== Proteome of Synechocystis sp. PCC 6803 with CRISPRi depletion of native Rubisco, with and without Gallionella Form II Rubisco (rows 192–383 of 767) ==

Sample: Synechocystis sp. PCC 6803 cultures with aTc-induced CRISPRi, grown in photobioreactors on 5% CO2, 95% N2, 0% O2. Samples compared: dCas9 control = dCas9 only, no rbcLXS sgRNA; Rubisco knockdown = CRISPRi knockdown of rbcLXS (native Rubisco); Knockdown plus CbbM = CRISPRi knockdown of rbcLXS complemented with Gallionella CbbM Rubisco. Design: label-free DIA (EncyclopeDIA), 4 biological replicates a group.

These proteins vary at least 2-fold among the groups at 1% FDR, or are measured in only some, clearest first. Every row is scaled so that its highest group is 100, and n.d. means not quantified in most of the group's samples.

symbol	name	dCas9 control	Rubisco knockdown	Knockdown plus CbbM
psb28	Photosystem II reaction center Psb28 protein	19	100	25
sbpA	Sulfate-binding protein	18	100	16
ssl8008	Ssl8008 protein	41	100	17
ndhN	NAD(P)H-quinone oxidoreductase subunit N	27	100	90
slr1958	Slr1958 protein	25	100	37
ccmM	Carboxysome assembly protein CcmM	100	44	25
secY	Protein translocase subunit SecY	100	19	97
sll0162	Sll0162 protein	20	100	31
slr1391	Slr1391 protein	18	100	30
nadK1	NAD kinase 1	94	20	100
slr1104	Slr1104 protein	22	100	19
sll0230	UPF0045 protein sll0230	16	100	34
gltB	Ferredoxin-dependent glutamate synthase 1	100	25	97
mutS	DNA mismatch repair protein MutS	17	100	16
cysQ	inositol-phosphate phosphatase	100	17	76
ssl3451	Ssl3451 protein	100	7	48
pdxH	Pyridoxine/pyridoxamine 5'-phosphate oxidase	100	22	94
natB	Periplasmic binding protein of ABC transporter for natural amino acids	25	100	29
fabH	Beta-ketoacyl-[acyl-carrier-protein] synthase III	93	21	100
ssl1918	Ssl1918 protein	25	100	28
argD	Acetylornithine aminotransferase	100	25	77
slr1406	Slr1406 protein	23	100	49
fabF	3-oxoacyl-[acyl-carrier-protein] synthase 2	99	25	100
slr1353	Uncharacterized protein slr1353	28	100	29
sll1466	Sll1466 protein	72	19	100
sll0921	NarL subfamily	25	100	35
slr7061	CRISPR-associated protein TM1812	100	12	65
sll0912	ABC transporter	100	25	85
ssl2595	Ssl2595 protein	27	100	31
ssl0353	Ssl0353 protein	100	10	76
slr0848	Slr0848 protein	24	100	27
slr1275	Slr1275 protein	29	100	23
slr0468	Slr0468 protein	100	25	62
slr0380	Slr0380 protein	100	19	62
sll0036	Uncharacterized protein sll0036	23	100	37
slr2071	Slr2071 protein	21	100	43
csd	Probable cysteine desulfurase	100	19	68
cbiT	tRNA (guanine(46)-N(7))-methyltransferase	86	21	100
slr0031	Slr0031 protein	84	22	100
arsI2/arsI1	Arsenate reductase ArsI2	27	100	25
slr6042	Slr6042 protein	23	100	21
hhoA	Putative serine protease HhoA	28	100	37
slr0112	Slr0112 protein	14	100	28
glk	Glucokinase	25	100	31
sll0788	Sll0788 protein	16	100	28
slr1260	Slr1260 protein	27	100	28
dnaJ1	Chaperone protein DnaJ 1	24	100	42
dfa4	Putative diflavin flavoprotein A 4	17	100	20
sll1665	Sll1665 protein	20	100	26
rpsH	Small ribosomal subunit protein uS8	81	20	100
hoxF	Hydrogenase subunit	95	26	100
slr1612	Slr1612 protein	10	100	21
rpmI	Large ribosomal subunit protein bL35	100	12	37
ssr3402	Uncharacterized protein ssr3402	20	100	42
slr6043	Slr6043 protein	23	100	29
slr0333	Slr0333 protein	16	100	13
anmK	Anhydro-N-acetylmuramic acid kinase	93	25	100
moxR	MoxR protein	23	100	22
psbD	Photosystem II D2 protein	100	26	65
slr0955	Uncharacterized tRNA/rRNA methyltransferase slr0955	23	100	23
rbpA	Putative RNA-binding protein RbpA	11	100	26
slr0516	Uncharacterized protein slr0516	14	100	21
rplT	Large ribosomal subunit protein bL20	84	20	100
plsX	Phosphate acyltransferase	100	23	67
slr0695	Slr0695 protein	35	100	26
gloA	Probable lactoylglutathione lyase	100	27	89
gpmB	Phosphoglycerate mutase	100	21	82
slr0151	Slr0151 protein	100	17	67
sll0034	Sll0034 protein	26	100	20
mtnP	S-methyl-5'-thioadenosine phosphorylase	100	25	90
rpsD	Small ribosomal subunit protein uS4	95	29	100
pntB	NAD(P) transhydrogenase subunit beta	100	19	41
sll0319	Sll0319 protein	30	100	27
slr2025	Slr2025 protein	22	100	29
cpcA	C-phycocyanin alpha subunit	100	29	49
sll1178	Uncharacterized protein sll1178	100	24	93
gltD	NADH-glutamate synthase small subunit	100	31	89
galE	UDP-glucose 4-epimerase	100	29	89
petA	Cytochrome f	100	26	56
sll0887	Sll0887 protein	100	26	74
sat	Sulfate adenylyltransferase	100	26	91
lim17	beta-fructofuranosidase	100	17	60
sll0426	Sll0426 protein	17	100	30
sll0640	Uncharacterized transporter sll0640	100	21	74
chlG	Chlorophyll a synthase	100	21	72
ssl0832	Ssl0832 protein	21	100	34
slr0572	Slr0572 protein	18	100	31
gmhA	Phosphoheptose isomerase	100	13	88
psbP	CyanoP	36	100	24
hofG	General secretion pathway protein G	22	100	28
speB1	N(1)-aminopropylagmatine ureohydrolase	83	28	100
slr0049	Carboxyaminopropylagmatine dehydrogenase	100	30	96
ycf45	Ycf45 protein	25	100	38
ahcY	Adenosylhomocysteinase	100	23	68
sll1284	Serine esterase	31	100	25
sll0148	Sll0148 protein	28	25	100
rplU	Large ribosomal subunit protein bL21	100	22	67
slr1258	Slr1258 protein	34	100	22
sll1371	Catabolite gene activator protein	100	29	64
sll0185	Sll0185 protein	23	100	43
slr1024	Slr1024 protein	27	100	34
ssl1911	Ssl1911 protein	23	100	22
glgC	Glucose-1-phosphate adenylyltransferase	100	28	89
folB	Probable dihydroneopterin aldolase	100	29	97
spkC	Serine/threonine-protein kinase C	27	100	29
slr6056	Slr6056 protein	38	100	28
sll0443	Sll0443 protein	43	100	27
ssr2061	Probable glutaredoxin ssr2061	29	100	54
sir	Sulfite reductase [ferredoxin]	100	28	96
trpB	Tryptophan synthase beta chain	100	28	67
slr0587	Slr0587 protein	31	100	12
slr2024	CheY subfamily	31	100	32
slr1841	Slr1841 protein	34	100	33
serS	Serine--tRNA ligase	100	35	90
slr0326	Slr0326 protein	24	100	48
hemH	Ferrochelatase	100	25	68
sll1891	Sll1891 protein	26	100	31
slr1963	Orange carotenoid-binding protein	30	100	62
ndhK1	NAD(P)H-quinone oxidoreductase subunit K 1	27	100	59
slr1276	Slr1276 protein	23	100	26
ggpS	Glucosylglycerol-phosphate synthase	100	34	89
slr0361	Uncharacterized RNA pseudouridine synthase slr0361	100	27	61
sll0180	Sll0180 protein	39	100	30
hemE	Uroporphyrinogen decarboxylase	100	25	73
moeB	Probable adenylyltransferase/sulfurtransferase MoeZ	29	100	36
sll8012	Uncharacterized protein	100	30	88
sll0361	Sll0361 protein	24	100	19
slr2122	Slr2122 protein	100	n.d.	15
slr2123	D-isomer specific 2-hydroxyacid dehydrogenase family	31	100	39
pyrB	Aspartate carbamoyltransferase catalytic subunit	100	20	70
isiB	Flavodoxin	26	100	60
sll1967	Uncharacterized RNA methyltransferase sll1967	100	32	97
sll0039	CheY subfamily	31	100	32
minD	Septum site-determining protein MinD	28	100	41
slr1076	Slr1076 protein	30	100	31
ssl6023	Ssl6023 protein	28	100	40
sll0172	Sll0172 protein	30	100	54
gpmI	2,3-bisphosphoglycerate-independent phosphoglycerate mutase	100	32	86
sll0614	Sll0614 protein	24	100	51
infC	Translation initiation factor IF-3	28	100	46
purB	Adenylosuccinate lyase	100	29	92
purF	Amidophosphoribosyltransferase	100	36	90
minE	Putative cell division topological specificity factor	31	100	34
slr1343	Slr1343 protein	100	17	87
ssr2857	Ssr2857 protein	22	100	41
sll0529	Sll0529 protein	95	33	100
dxr	1-deoxy-D-xylulose 5-phosphate reductoisomerase	100	32	69
sll1021	Flotillin family inner membrane protein sll1021	32	100	33
sll0886	Sll0886 protein	33	100	31
proS	Proline--tRNA ligase	100	34	87
metK	S-adenosylmethionine synthase	100	32	97
opcA	Putative OxPP cycle protein OpcA	40	100	29
trpG	Anthranilate synthase component II	100	21	68
rfbA	Glucose-1-phosphate thymidylyltransferase	89	24	100
sll0563	Sll0563 protein	28	100	42
ilvE	Probable branched-chain-amino-acid aminotransferase	83	28	100
ssl5065	Uncharacterized protein	29	100	31
gatA	Glutamyl-tRNA(Gln) amidotransferase subunit A	89	34	100
sll1304	Probable ketose 3-epimerase	100	31	89
slr1207	Slr1207 protein	47	100	30
slr2084	Slr2084 protein	25	100	35
slr0923	Probable small ribosomal subunit protein cS23	100	33	87
sll1613	Uncharacterized protein sll1613	33	100	35
tktA	Transketolase	100	29	92
sll0470	Sll0470 protein	35	100	31
hisC	Histidinol-phosphate aminotransferase	61	30	100
leuD	3-isopropylmalate dehydratase small subunit	31	100	68
slr1740	Extracellular solute-binding protein	69	100	31
lig	DNA ligase	30	100	44
slr2094	D-fructose 1,6-bisphosphatase class 2/sedoheptulose 1,7-bisphosphatase	86	30	100
murE	UDP-N-acetylmuramoyl-L-alanyl-D-glutamate--2,6-diaminopimelate ligase	100	32	68
frp	Fluorescence recovery protein	100	27	62
sll1378	Sll1378 protein	100	20	49
aroB	3-dehydroquinate synthase	100	34	91
phrA	Deoxyribodipyrimidine photo-lyase	90	32	100
sll1049	Sll1049 protein	100	32	89
slr1908	Slr1908 protein	35	100	31
slr0841	Slr0841 protein	31	100	38
nrtB	Nitrate import permease protein NrtB	100	22	32
cefD	Isopenicillin N epimerase	86	32	100
nhaS3	High-affinity Na(+)/H(+) antiporter NhaS3	100	23	80
slr1270	Slr1270 protein	26	100	32
slr1533	Slr1533 protein	25	100	38
slr7073	Slr7073 protein	27	100	35
slr1576	Slr1576 protein	31	100	53
groEL1	Chaperonin GroEL 1	44	24	100
sll7089	CRISPR-associated RAMP Cmr3	100	14	37
sll1895	Uncharacterized protein sll1895	100	15	63
purC	Phosphoribosylaminoimidazole-succinocarboxamide synthase	100	25	70
slr1540	UDP-glucose 4-epimerase	100	37	81
slr0953	sucrose-phosphate phosphatase	23	100	35
rnd	Ribonuclease D	41	100	31